# Protein levels in mouse CD4+ and CD8+ T-cell blasts, their immunological synaptosomes and their exosomes (1 to 267 of 2671)

Splenic CD4+ and CD8+ T cells from C57BL/6 mice were activated with anti-CD3/CD28 for several days to make T-cell blasts. Each blast population was compared with two kinds of vesicle it releases. T-cell immunological synaptosomes were shed from the immune synapse when the blasts were stimulated with anti-CD3/CD28-coated beads. Exosomes were collected from the culture supernatant of stimulated cells, and both vesicle types were purified by sequential centrifugation and ultracentrifugation.

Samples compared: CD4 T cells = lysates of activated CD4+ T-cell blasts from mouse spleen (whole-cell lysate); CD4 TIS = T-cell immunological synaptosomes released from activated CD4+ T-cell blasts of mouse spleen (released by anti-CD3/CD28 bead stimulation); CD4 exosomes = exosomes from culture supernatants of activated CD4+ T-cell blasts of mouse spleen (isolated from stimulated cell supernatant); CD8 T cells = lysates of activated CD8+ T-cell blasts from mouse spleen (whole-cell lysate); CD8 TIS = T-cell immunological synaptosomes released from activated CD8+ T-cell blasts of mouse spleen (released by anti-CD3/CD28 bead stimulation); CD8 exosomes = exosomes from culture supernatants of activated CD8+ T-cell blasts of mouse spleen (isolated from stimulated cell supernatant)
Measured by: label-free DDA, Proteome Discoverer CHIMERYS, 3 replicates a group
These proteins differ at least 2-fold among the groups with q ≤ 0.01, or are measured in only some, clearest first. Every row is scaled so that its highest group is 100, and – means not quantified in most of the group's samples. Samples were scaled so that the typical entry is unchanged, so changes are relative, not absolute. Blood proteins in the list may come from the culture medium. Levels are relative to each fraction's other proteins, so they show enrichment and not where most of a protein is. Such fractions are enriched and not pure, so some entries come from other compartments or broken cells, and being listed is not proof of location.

| Symbol | Name | CD4 T cells | CD4 TIS | CD4 exosomes | CD8 T cells | CD8 TIS | CD8 exosomes |
| --- | --- | --- | --- | --- | --- | --- | --- |
| Cd4 | T-cell surface glycoprotein CD4 | 2 | 93 | 100 | <1 | <1 | <1 |
| Sbf1 | Myotubularin-related protein 5 | <1 | 23 | 100 | <1 | 22 | <1 |
| Cd8a | T-cell surface glycoprotein CD8 alpha chain | <1 | <1 | 2 | <1 | 100 | 17 |
| Cd82 | CD82 antigen | <1 | 20 | 100 | <1 | 17 | 28 |
| Sdcbp | Syntenin-1 | <1 | 10 | 100 | <1 | 16 | 47 |
| Cd37 | Leukocyte antigen CD37 | <1 | 57 | 100 | <1 | 37 | 39 |
| Isoc1 | Isochorismatase domain-containing protein 1 | <1 | <1 | 100 | <1 | 46 | <1 |
| Itch | E3 ubiquitin-protein ligase Itchy | <1 | 3 | 100 | <1 | 14 | <1 |
| Plscr1 | Phospholipid scramblase 1 | <1 | 11 | 100 | <1 | 27 | 24 |
| Cd247 | T-cell surface glycoprotein CD3 zeta chain | <1 | 100 | 67 | <1 | 81 | 30 |
| Icam2 | Intercellular adhesion molecule 2 | <1 | 100 | 35 | <1 | 31 | 8 |
| Tsg101 | Tumor susceptibility gene 101 protein | <1 | 25 | 100 | <1 | 33 | 39 |
| Ubash3a | Ubiquitin-associated and SH3 domain-containing protein A | <1 | 37 | 100 | 1 | 32 | 46 |
| Sit1 | Signaling threshold-regulating transmembrane adapter 1 | <1 | 33 | 41 | <1 | 100 | 5 |
| Ehd1 | EH domain-containing protein 1 | <1 | 22 | 47 | 2 | 19 | 100 |
| Slc44a2 | Choline transporter-like protein 2 | 1 | 100 | 82 | 1 | 98 | 47 |
| Slamf6 | SLAM family member 6 | <1 | 100 | 79 | <1 | 67 | 42 |
| Il2ra | Interleukin-2 receptor subunit alpha | <1 | 22 | 100 | <1 | 23 | 42 |
| Cd9 | CD9 antigen | – | 18 | 100 | <1 | 12 | 19 |
| Rasa3 | Ras GTPase-activating protein 3 | 1 | 100 | 16 | <1 | 67 | 8 |
| Ehd4 | EH domain-containing protein 4 | <1 | 60 | 53 | 2 | 27 | 100 |
| Cd53 | Leukocyte surface antigen CD53 | <1 | 20 | 100 | <1 | 50 | 24 |
| Cd3g | T-cell surface glycoprotein CD3 gamma chain | <1 | 100 | 54 | 1 | 84 | 30 |
| Slc7a5 | Large neutral amino acids transporter small subunit 1 | <1 | 30 | 70 | 1 | 100 | 40 |
| Emb | Embigin | <1 | 42 | 44 | 2 | 100 | 41 |
| Rras2 | Ras-related protein R-Ras2 | <1 | 38 | 49 | 1 | 100 | 24 |
| Cd8b | T-cell surface glycoprotein CD8 beta chain | <1 | <1 | 1 | <1 | 100 | 34 |
| Itgal | Integrin alpha-L | <1 | 52 | 73 | 2 | 100 | 62 |
| Cr1l | Complement component receptor 1-like protein | <1 | 73 | 100 | 1 | 100 | 41 |
| Slc16a3 | Monocarboxylate transporter 4 | <1 | 62 | 52 | 1 | 100 | 42 |
| Ly9 | T-lymphocyte surface antigen Ly-9 | <1 | 84 | 66 | 1 | 100 | 37 |
| Nxf1 | Nuclear RNA export factor 1 | 100 | 10 | <1 | 75 | – | 10 |
| Igsf8 | Immunoglobulin superfamily member 8 | <1 | 8 | 100 | <1 | 25 | 22 |
| Niban1 | Protein Niban 1 | <1 | 41 | 100 | 1 | 51 | 42 |
| Smyd2 | N-lysine methyltransferase SMYD2 | <1 | 5 | 100 | <1 | 16 | 23 |
| Nherf1 | Na(+)/H(+) exchange regulatory cofactor NHE-RF1 | <1 | 81 | 68 | <1 | 100 | 12 |
| Clic4 | Chloride intracellular channel protein 4 | <1 | 63 | 91 | 2 | 100 | 43 |
| P01851 | T-cell receptor beta-2 chain C region | <1 | 98 | 63 | 1 | 100 | 26 |
| Glipr2 | Golgi-associated plant pathogenesis-related protein 1 | <1 | 50 | 94 | 2 | 100 | 48 |
| Cd5 | T-cell surface glycoprotein CD5 | 3 | 100 | 41 | 1 | 12 | 13 |
| Dip2b | Disco-interacting protein 2 homolog B | 1 | 49 | 100 | <1 | 40 | 60 |
| Bst2 | Bone marrow stromal antigen 2 | <1 | 6 | 100 | <1 | 23 | 28 |
| Icam1 | Intercellular adhesion molecule 1 | <1 | 17 | 75 | 2 | 46 | 100 |
| Fkbp8 | Peptidyl-prolyl cis-trans isomerase FKBP8 | <1 | 10 | 100 | <1 | 22 | <1 |
| Slc16a1 | Monocarboxylate transporter 1 | <1 | 28 | 54 | <1 | 100 | 28 |
| Cd226 | CD226 antigen | <1 | 15 | 34 | <1 | 100 | 29 |
| Slc6a6 | Sodium- and chloride-dependent taurine transporter | <1 | 44 | 57 | <1 | 100 | 34 |
| Cd3d | T-cell surface glycoprotein CD3 delta chain | <1 | 100 | 56 | <1 | 94 | 16 |
| Bsg | Basigin | 1 | 62 | 100 | 3 | 90 | 68 |
| Spn | Leukosialin | <1 | 33 | 100 | <1 | 77 | 18 |
| Cd6 | T-cell differentiation antigen CD6 | 1 | 100 | 51 | <1 | 18 | 49 |
| Cd2 | T-cell surface antigen CD2 | <1 | 52 | 100 | <1 | 68 | 14 |
| Rdx | Radixin | 1 | 68 | 100 | 1 | 66 | 43 |
| Akap8 | A-kinase anchor protein 8 | 89 | <1 | 6 | 100 | – | 27 |
| Cd44 | CD44 antigen | 2 | 43 | 100 | 2 | 25 | 78 |
| Slc39a8 | Metal cation symporter ZIP8 | – | 11 | 100 | <1 | 19 | 9 |
| Arrdc1 | Arrestin domain-containing protein 1 | 1 | 38 | 100 | 1 | 30 | 70 |
| Dpp4 | Dipeptidyl peptidase 4 | 1 | 51 | 56 | 1 | 100 | 42 |
| Snrpd3 | Small nuclear ribonucleoprotein Sm D3 | 81 | 2 | <1 | 100 | <1 | 38 |
| Baiap2 | BAR/IMD domain-containing adapter protein 2 | – | 83 | 50 | <1 | 100 | 29 |
| Anxa4 | Annexin A4 | 1 | 10 | 91 | 3 | 21 | 100 |
| Cab39 | Calcium-binding protein 39 | <1 | 26 | 100 | 2 | 29 | 39 |
| Slc39a10 | Zinc transporter ZIP10 | <1 | 100 | 54 | – | 82 | 60 |
| Thoc1 | THO complex subunit 1 | <1 | 19 | 100 | <1 | 17 | 20 |
| Slamf7 | SLAM family member 7 | <1 | 4 | 12 | 4 | 46 | 100 |
| Cd48 | CD48 antigen | 1 | 62 | 86 | 2 | 100 | 49 |
| Gzma | Granzyme A | <1 | 5 | 63 | 11 | 100 | 77 |
| H1-5 | Histone H1.5 | 100 | 4 | 32 | 75 | 1 | 4 |
| Nckap1l | Nck-associated protein 1-like | 2 | 100 | 48 | 2 | 82 | 38 |
| Chmp1b1 | Charged multivesicular body protein 1B1 | <1 | 34 | 77 | <1 | 100 | 4 |
| Nufip1 | FMR1-interacting protein NUFIP1 | <1 | 22 | 100 | <1 | 94 | 9 |
| C1qbp | Complement component 1 Q subcomponent-binding protein, mitochondrial | 77 | – | – | 100 | <1 | 4 |
| Ccr7 | C-C chemokine receptor type 7 | 1 | 42 | 100 | <1 | 52 | 41 |
| Cnp | 2',3'-cyclic-nucleotide 3'-phosphodiesterase | 2 | 84 | 46 | 2 | 100 | 22 |
| Adgre5 | Adhesion G protein-coupled receptor E5 | 2 | 68 | 100 | 1 | 48 | 39 |
| Pdcd6ip | Programmed cell death 6-interacting protein | 2 | 20 | 100 | 2 | 26 | 35 |
| Slamf1 | Signaling lymphocytic activation molecule | 3 | 50 | 100 | <1 | 25 | 33 |
| Tnfrsf18 | Tumor necrosis factor receptor superfamily member 18 | <1 | 84 | 100 | – | 69 | 25 |
| Mrps27 | Small ribosomal subunit protein mS27 | 70 | – | <1 | 100 | <1 | – |
| Rap2c | Ras-related protein Rap-2c | 2 | 89 | 100 | 2 | 73 | 61 |
| Tbc1d10a | TBC1 domain family member 10A | 1 | 100 | 69 | <1 | 83 | 33 |
| Srgap2 | SLIT-ROBO Rho GTPase-activating protein 2 | 2 | 100 | 64 | 1 | 62 | 64 |
| Itga6 | Integrin alpha-6 | <1 | 100 | 69 | <1 | 56 | 26 |
| Brox | BRO1 domain-containing protein BROX | 1 | 20 | 100 | 2 | 35 | 31 |
| Stx11 | Syntaxin-11 | <1 | 20 | 100 | 2 | 36 | 83 |
| Grk6 | G protein-coupled receptor kinase 6 | 2 | 100 | 35 | <1 | 57 | 25 |
| Atp2b4 | Plasma membrane calcium-transporting ATPase 4 | <1 | 31 | 66 | 1 | 100 | 60 |
| Stx4 | Syntaxin-4 | <1 | 49 | 78 | <1 | 100 | 22 |
| Tnfaip3 | Tumor necrosis factor alpha-induced protein 3 | <1 | 12 | 100 | 1 | 28 | 24 |
| Taok3 | Serine/threonine-protein kinase TAO3 | 2 | 91 | 100 | 1 | 70 | 27 |
| Golga7 | Golgin subfamily A member 7 | <1 | 30 | 78 | 1 | 100 | 23 |
| Ifng | Interferon gamma | <1 | 28 | 47 | 34 | 100 | 64 |
| Selplg | P-selectin glycoprotein ligand 1 | <1 | 33 | 100 | 2 | 49 | 93 |
| Msn | Moesin | 2 | 64 | 100 | 2 | 78 | 31 |
| Ptpra | Receptor-type tyrosine-protein phosphatase alpha | <1 | 86 | 56 | <1 | 100 | 34 |
| Abcb1b | ATP-dependent translocase ABCB1 | <1 | 33 | 46 | 3 | 100 | 39 |
| Itgb2 | Integrin beta-2 | 2 | 54 | 64 | 3 | 100 | 71 |
| Vps28 | Vacuolar protein sorting-associated protein 28 homolog | 1 | 27 | 100 | 3 | 26 | 100 |
| Tk1 | Thymidine kinase, cytosolic | 1 | 45 | 90 | 2 | 100 | 30 |
| Slc29a1 | Equilibrative nucleoside transporter 1 | 1 | 79 | 53 | 2 | 100 | 58 |
| Tbc1d10c | Carabin | 2 | 76 | 28 | 3 | 100 | 13 |
| Trac | T-cell receptor alpha chain constant | – | 100 | 32 | <1 | 60 | 39 |
| Psme4 | Proteasome activator complex subunit 4 | <1 | 11 | 22 | 1 | 7 | 100 |
| Ppp1r9b | Neurabin-2 | <1 | 38 | 75 | <1 | 100 | 29 |
| Sema4a | Semaphorin-4A | <1 | 3 | 66 | 3 | 100 | 56 |
| Plp2 | Proteolipid protein 2 | <1 | 21 | 100 | <1 | 48 | 4 |
| Slc3a2 | Amino acid transporter heavy chain SLC3A2 | 1 | 30 | 84 | 3 | 100 | 62 |
| Gnas | Guanine nucleotide-binding protein G(s) subunit alpha isoforms XLas | 3 | 100 | 34 | 4 | 66 | 53 |
| Dlat | Dihydrolipoyllysine-residue acetyltransferase component of pyruvate dehydrogenase complex, mitochondrial | 97 | 7 | <1 | 100 | 2 | 6 |
| Itm2b | Integral membrane protein 2B | – | 10 | 100 | <1 | 21 | 35 |
| C3 | Complement C3 | <1 | 12 | 100 | <1 | 11 | 58 |
| Pag1 | Phosphoprotein associated with glycosphingolipid-enriched microdomains 1 | – | 100 | 43 | <1 | 55 | 5 |
| Mvb12a | Multivesicular body subunit 12A | 1 | 74 | 88 | 1 | 80 | 100 |
| Slc38a1 | Sodium-coupled neutral amino acid symporter 1 | <1 | 59 | 82 | <1 | 100 | 39 |
| Clec2d | C-type lectin domain family 2 member D | <1 | 100 | 92 | <1 | 81 | 33 |
| Lin7c | Protein lin-7 homolog C | 2 | 77 | 54 | 4 | 100 | 27 |
| Gbf1 | Golgi-specific brefeldin A-resistance guanine nucleotide exchange factor 1 | 1 | 9 | 100 | <1 | 16 | 16 |
| Cldnd1 | Claudin domain-containing protein 1 | 1 | 35 | 87 | 2 | 49 | 100 |
| Ly75 | Lymphocyte antigen 75 | 1 | 41 | 100 | 2 | 39 | 91 |
| Gnai2 | Guanine nucleotide-binding protein G(i) subunit alpha-2 | 4 | 100 | 71 | 3 | 87 | 52 |
| Hbs1l | HBS1-like protein | <1 | 14 | 100 | <1 | 24 | 3 |
| Rala | Ras-related protein Ral-A | 2 | 91 | 100 | 2 | 74 | 78 |
| Vps37b | Vacuolar protein sorting-associated protein 37B | 2 | 22 | 100 | 2 | 34 | 29 |
| Utp15 | U3 small nucleolar RNA-associated protein 15 homolog | 91 | – | <1 | 100 | 9 | 57 |
| Ezr | Ezrin | 2 | 56 | 97 | 2 | 100 | 36 |
| Ptprc | Receptor-type tyrosine-protein phosphatase C | 3 | 58 | 73 | 3 | 100 | 43 |
| Ppp1r16b | Protein phosphatase 1 regulatory inhibitor subunit 16B | – | 11 | 100 | <1 | 21 | 43 |
| Stxbp2 | Syntaxin-binding protein 2 | <1 | 6 | 72 | <1 | 100 | 6 |
| Atp1a1 | Sodium/potassium-transporting ATPase subunit alpha-1 | 2 | 61 | 100 | 2 | 82 | 35 |
| Ttc7a | Tetratricopeptide repeat protein 7A | 1 | 88 | 62 | 1 | 100 | 31 |
| Gna13 | Guanine nucleotide-binding protein subunit alpha-13 | 3 | 100 | 39 | 3 | 62 | 39 |
| Vrk3 | Serine/threonine-protein kinase VRK3 | 2 | 100 | 42 | <1 | 81 | 28 |
| Tfrc | Transferrin receptor protein 1 | 3 | 34 | 77 | 4 | 100 | 55 |
| Cib1 | Calcium and integrin-binding protein 1 | 1 | 48 | 100 | <1 | 65 | 28 |
| Gnai3 | Guanine nucleotide-binding protein G(i) subunit alpha-3 | 3 | 100 | 89 | 4 | 100 | 73 |
| Efr3a | Protein EFR3 homolog A | 2 | 87 | 100 | 1 | 67 | 37 |
| Rab35 | Ras-related protein Rab-35 | <1 | 47 | 64 | 2 | 100 | 22 |
| Ccr4 | C-C chemokine receptor type 4 | 3 | 100 | 89 | 2 | 21 | 29 |
| Psma2 | Proteasome subunit alpha type-2 | 98 | 15 | 1 | 100 | 2 | 96 |
| Ist1 | IST1 homolog | 1 | 26 | 100 | 1 | 43 | 25 |
| Hdac1 | Histone deacetylase 1 | 95 | 4 | <1 | 100 | <1 | 50 |
| Pttg1ip | Pituitary tumor-transforming gene 1 protein-interacting protein | 2 | 100 | 37 | 3 | 53 | 35 |
| Icos | Inducible T-cell costimulator | <1 | 67 | 100 | <1 | 50 | 92 |
| Gnb2 | Guanine nucleotide-binding protein G(I)/G(S)/G(T) subunit beta-2 | 2 | 62 | 83 | 2 | 100 | 34 |
| Atp2b1 | Plasma membrane calcium-transporting ATPase 1 | 4 | 98 | 74 | 5 | 100 | 64 |
| Anp32e | Acidic leucine-rich nuclear phosphoprotein 32 family member E | 100 | 7 | <1 | 88 | 1 | 42 |
| Stxbp3 | Syntaxin-binding protein 3 | 1 | 100 | 100 | 2 | 95 | 81 |
| Itgb1 | Integrin beta-1 | 2 | 59 | 100 | 2 | 55 | 24 |
| Chmp2a | Charged multivesicular body protein 2a | <1 | 43 | 100 | <1 | 51 | 21 |
| Lat | Linker for activation of T-cells family member 1 | <1 | 100 | 74 | 2 | 80 | 40 |
| Ano6 | Anoctamin-6 | <1 | 69 | 66 | <1 | 100 | 41 |
| Smarcb1 | SWI/SNF-related matrix-associated actin-dependent regulator of chromatin subfamily B member 1 | 100 | 17 | 48 | 94 | 40 | <1 |
| Ms4a6b | Membrane-spanning 4-domains subfamily A member 6B | – | 39 | 100 | <1 | 38 | 91 |
| Psen1 | Presenilin-1 | – | 25 | 100 | <1 | 88 | 34 |
| Map4k4 | Mitogen-activated protein kinase kinase kinase kinase 4 | 2 | 44 | 100 | 1 | 50 | 44 |
| Cyfip2 | Cytoplasmic FMR1-interacting protein 2 | 3 | 100 | 39 | 4 | 71 | 46 |
| Myo1g | Unconventional myosin-Ig | 4 | 100 | 29 | 4 | 57 | 47 |
| Vsir | V-type immunoglobulin domain-containing suppressor of T-cell activation | 2 | 20 | 100 | <1 | 76 | 15 |
| Trmt11 | tRNA (guanine(10)-N(2))-methyltransferase TRMT11 | <1 | 6 | 100 | – | 21 | 9 |
| Ifitm3 | Interferon-induced transmembrane protein 3 | 2 | 45 | 60 | 3 | 100 | 64 |
| Gltp | Glycolipid transfer protein | 3 | 51 | 90 | 2 | 100 | 42 |
| Fyn | Tyrosine-protein kinase Fyn | 4 | 64 | 47 | 4 | 100 | 21 |
| Cd28 | T-cell-specific surface glycoprotein CD28 | <1 | 95 | 100 | <1 | 63 | 53 |
| Os9 | Protein OS-9 | 1 | 16 | 100 | 1 | 25 | 23 |
| Slc38a2 | Sodium-coupled neutral amino acid symporter 2 | 2 | 42 | 52 | 3 | 100 | 33 |
| Snap23 | Synaptosomal-associated protein 23 | 1 | 63 | 100 | 2 | 98 | 9 |
| Pals2 | Protein PALS2 | 4 | 100 | 36 | 3 | 64 | 26 |
| Ccm2 | Cerebral cavernous malformations protein 2 homolog | 2 | 100 | 11 | <1 | 32 | 5 |
| Ogn | Mimecan | 1 | 58 | 62 | 2 | 100 | 17 |
| Cox5b | Cytochrome c oxidase subunit 5B, mitochondrial | 97 | <1 | 2 | 61 | 4 | 100 |
| Nt5e | 5'-nucleotidase | 3 | 96 | 51 | 2 | 51 | 100 |
| Trpv2 | Transient receptor potential cation channel subfamily V member 2 | 2 | 67 | 35 | 4 | 79 | 100 |
| Chmp3 | Charged multivesicular body protein 3 | 3 | 40 | 100 | 2 | 66 | 34 |
| Pecam1 | Platelet endothelial cell adhesion molecule | <1 | 55 | 100 | <1 | 67 | 16 |
| Gnaq | Guanine nucleotide-binding protein G(q) subunit alpha | 2 | 79 | 48 | 1 | 100 | 84 |
| H2-K1 | H-2 class I histocompatibility antigen, K-B alpha chain | 2 | 46 | 57 | 2 | 100 | 38 |
| Rap2b | Ras-related protein Rap-2b | <1 | 33 | 100 | <1 | 81 | 51 |
| Cd84 | SLAM family member 5 | 3 | 76 | 100 | 3 | 80 | 54 |
| Trmt5 | tRNA (guanine(37)-N(1))-methyltransferase | 100 | – | – | 99 | <1 | 27 |
| H1-1 | Histone H1.1 | 100 | 1 | 23 | 93 | <1 | 6 |
| Atp11b | Phospholipid-transporting ATPase IF | 1 | 35 | 57 | 1 | 100 | 11 |
| Brd9 | Bromodomain-containing protein 9 | 1 | 6 | 100 | <1 | 13 | 22 |
| Ppp2r5e | Serine/threonine-protein phosphatase 2A 56 kDa regulatory subunit epsilon isoform | <1 | 19 | <1 | – | 100 | 9 |
| Sqstm1 | Sequestosome-1 | <1 | 9 | 100 | 2 | 26 | 8 |
| Hycc1 | Hyccin | 3 | 100 | 70 | 1 | 75 | 46 |
| Trmt112 | Multifunctional methyltransferase subunit TRM112-like protein | 96 | 9 | <1 | 100 | <1 | 12 |
| Rplp2 | Large ribosomal subunit protein P2 | 75 | 9 | <1 | 100 | <1 | 12 |
| Psmd9 | 26S proteasome non-ATPase regulatory subunit 9 | 18 | 100 | <1 | 15 | <1 | 37 |
| Itgb1bp1 | Integrin beta-1-binding protein 1 | 2 | 42 | 52 | 3 | 100 | <1 |
| Cmas | N-acylneuraminate cytidylyltransferase | 98 | – | <1 | 100 | – | – |
| Kpna4 | Importin subunit alpha-3 | 40 | – | <1 | 100 | 28 | 69 |
| Nom1 | Nucleolar MIF4G domain-containing protein 1 | 100 | 31 | <1 | 82 | <1 | 80 |
| Tmem30a | Cell cycle control protein 50A | 2 | 48 | 76 | 2 | 100 | 27 |
| Ap3d1 | AP-3 complex subunit delta-1 | 94 | – | <1 | 98 | 5 | 100 |
| Ttyh3 | Protein tweety homolog 3 | 2 | 10 | 100 | 1 | 8 | 17 |
| Rap2a | Ras-related protein Rap-2a | 1 | 21 | 100 | <1 | 72 | 5 |
| Rhof | Rho-related GTP-binding protein RhoF | 2 | 100 | 52 | 2 | 48 | 77 |
| Dock10 | Dedicator of cytokinesis protein 10 | 5 | 100 | 31 | 4 | 98 | 48 |
| Rab8b | Ras-related protein Rab-8B | 2 | 44 | 100 | 2 | 74 | 29 |
| Hadhb | Trifunctional enzyme subunit beta, mitochondrial | 100 | 11 | <1 | 81 | 4 | 4 |
| Itgb3 | Integrin beta-3 | <1 | 88 | 100 | – | 24 | 24 |
| Anxa11 | Annexin A11 | 5 | 31 | 92 | 5 | 27 | 100 |
| Clcn3 | H(+)/Cl(-) exchange transporter 3 | 2 | 100 | 47 | 3 | 49 | 78 |
| Slc1a4 | Neutral amino acid transporter A | <1 | 17 | 31 | 2 | 100 | 74 |
| Q8C708 | Transmembrane protein C16orf54 homolog | <1 | 69 | 100 | 1 | 32 | 66 |
| Pes1 | Pescadillo homolog | 90 | 2 | <1 | 100 | 8 | 37 |
| Pi4ka | Phosphatidylinositol 4-kinase alpha | 4 | 100 | 60 | 3 | 66 | 38 |
| Ifitm2 | Interferon-induced transmembrane protein 2 | <1 | 32 | 6 | 3 | 14 | 100 |
| Skap1 | Src kinase-associated phosphoprotein 1 | 3 | 100 | 11 | 1 | 48 | 8 |
| Plekho2 | Pleckstrin homology domain-containing family O member 2 | 1 | 60 | 39 | 2 | 100 | 37 |
| Anxa6 | Annexin A6 | 5 | 25 | 100 | 5 | 28 | 93 |
| Sntb2 | Beta-2-syntrophin | 5 | 59 | 73 | 2 | 100 | 57 |
| Slc4a7 | Sodium bicarbonate cotransporter 3 | 1 | 55 | 77 | 1 | 100 | 83 |
| Bub1b | Mitotic checkpoint serine/threonine-protein kinase BUB1 beta | 2 | 24 | 78 | 2 | 100 | 12 |
| Epb41l2 | Band 4.1-like protein 2 | 3 | 86 | 37 | 2 | 100 | 8 |
| Rftn1 | Raftlin | 2 | 100 | 45 | 1 | 69 | 33 |
| Ccr5 | C-C chemokine receptor type 5 | 1 | 6 | 68 | <1 | 100 | 17 |
| Exoc2 | Exocyst complex component 2 | 1 | 30 | 100 | <1 | 77 | 16 |
| Vma12 | Vacuolar ATPase assembly protein VMA12 | 2 | 15 | 100 | 1 | 24 | 54 |
| Flvcr1 | Choline/ethanolamine transporter FLVCR1 | 2 | 100 | 38 | 3 | 64 | 63 |
| Tmc6 | Transmembrane channel-like protein 6 | 2 | 36 | 100 | 2 | 44 | 46 |
| Mms19 | MMS19 nucleotide excision repair protein homolog | 31 | 4 | <1 | 38 | 100 | 26 |
| Cdca2 | Cell division cycle-associated protein 2 | <1 | 20 | 66 | – | 100 | 6 |
| Tbca | Tubulin-specific chaperone A | 2 | 14 | 100 | 2 | 20 | 49 |
| Stk10 | Serine/threonine-protein kinase 10 | 4 | 100 | 77 | 3 | 87 | 20 |
| Wasf2 | Actin-binding protein WASF2 | 3 | 100 | 41 | 3 | 62 | 34 |
| Gzmb | Granzyme B(G,H) | 5 | 5 | 100 | 15 | 58 | 50 |
| Gmip | GEM-interacting protein | 3 | 19 | 100 | 2 | 28 | 9 |
| Rab14 | Ras-related protein Rab-14 | 3 | 30 | 87 | 4 | 25 | 100 |
| Sec11a | Signal peptidase complex catalytic subunit SEC11A | 1 | 10 | 100 | 1 | 15 | 16 |
| Stat4 | Signal transducer and activator of transcription 4 | 16 | 100 | <1 | 18 | 2 | 16 |
| Gzmc | Granzyme C | 2 | 3 | 100 | <1 | 6 | 4 |
| Nt5c | 5'(3')-deoxyribonucleotidase, cytosolic type | 88 | 27 | <1 | 66 | 2 | 100 |
| Atp11c | Phospholipid-transporting ATPase 11C | 2 | 100 | 72 | 1 | 51 | 100 |
| Frmd8 | FERM domain-containing protein 8 | <1 | 100 | – | 1 | 14 | 37 |
| Itgav | Integrin alpha-V | 6 | 69 | 100 | 5 | 31 | 35 |
| Ehd3 | EH domain-containing protein 3 | 2 | 99 | 62 | 2 | 57 | 100 |
| H2-Q7 | H-2 class I histocompatibility antigen, Q7 alpha chain | 3 | 16 | 76 | 7 | 55 | 100 |
| Ltb4r | Leukotriene B4 receptor 1 | 3 | 58 | 95 | 3 | 100 | 60 |
| Iqgap2 | Ras GTPase-activating-like protein IQGAP2 | 6 | 100 | 33 | 5 | 51 | 21 |
| Mfge8 | Lactadherin | 2 | 35 | 100 | 1 | 22 | 52 |
| Tgfbr2 | TGF-beta receptor type-2 | 3 | 66 | 54 | 2 | 100 | 12 |
| Rasgrp2 | RAS guanyl-releasing protein 2 | 5 | 100 | 2 | 6 | 95 | 9 |
| Exosc4 | Exosome complex component RRP41 | 26 | 2 | 100 | 18 | 5 | 4 |
| Abi1 | Abl interactor 1 | 2 | 100 | 18 | 2 | 35 | 42 |
| Ppp1r18 | Phostensin | 6 | 100 | 42 | 3 | 80 | 13 |
| Acss1 | Acetyl-coenzyme A synthetase 2-like, mitochondrial | <1 | 11 | 4 | 1 | 1 | 100 |
| Araf | Serine/threonine-protein kinase A-Raf | 3 | 50 | 68 | 4 | 39 | 100 |
| Sypl1 | Synaptophysin-like protein 1 | 2 | 15 | 100 | 1 | 51 | 8 |
| Chmp4b | Charged multivesicular body protein 4b | <1 | 27 | 100 | 2 | 95 | 6 |
| Hnrnpdl | Heterogeneous nuclear ribonucleoprotein D-like | 100 | 7 | <1 | 87 | 2 | 8 |
| Rhog | Rho-related GTP-binding protein RhoG | 4 | 47 | 81 | 3 | 100 | 25 |
| Slc39a6 | Zinc transporter ZIP6 | <1 | 82 | 11 | 5 | 100 | 49 |
| Stub1 | E3 ubiquitin-protein ligase CHIP | 2 | 24 | 100 | 1 | 42 | 12 |
| Trip4 | Activating signal cointegrator 1 | 43 | 100 | 2 | 39 | – | 81 |
| Nap1l4 | Nucleosome assembly protein 1-like 4 | 100 | 17 | <1 | 93 | 2 | 47 |
| Xcl1 | Lymphotactin | 1 | – | 6 | 100 | 22 | 33 |
| Mybbp1a | Myb-binding protein 1A | 92 | 4 | 48 | 100 | 19 | 73 |
| Eif3m | Eukaryotic translation initiation factor 3 subunit M | 88 | 7 | 1 | 100 | 3 | 66 |
| Gprin3 | G protein-regulated inducer of neurite outgrowth 3 | 2 | 44 | 28 | – | 100 | 10 |
| P10404 | MLV-related proviral Env polyprotein | 4 | 100 | 53 | 1 | 20 | 78 |
| Ncstn | Nicastrin | 3 | 75 | 80 | 4 | 87 | 100 |
| Arpc1a | Actin-related protein 2/3 complex subunit 1A | 3 | 95 | 64 | 4 | 100 | 19 |
| Macroh2a1 | Core histone macro-H2A.1 | 100 | 2 | 5 | 65 | 2 | 11 |
| Edc3 | Enhancer of mRNA-decapping protein 3 | 76 | 1 | – | 100 | – | – |
| Eif6 | Eukaryotic translation initiation factor 6 | 77 | 5 | <1 | 100 | <1 | 51 |
| Itgae | Integrin alpha-E | – | – | 14 | <1 | 100 | 35 |

CD4 and the CD8 alpha and beta chains are high only in material from their own lineage, and are far higher in the vesicles than in the parent cell lysates. Exosome markers such as CD9, syntenin-1 and TSG101, along with the tetraspanins CD82, CD37 and CD53, are highest in CD4+ exosomes. CD3 zeta and gamma chains, ICAM-2 and SLAMF6 are highest in CD4+ synaptosomes, as expected for vesicles budding from the T-cell receptor contact site; both vesicle types are ultracentrifugation pellets and may carry some co-sedimenting material.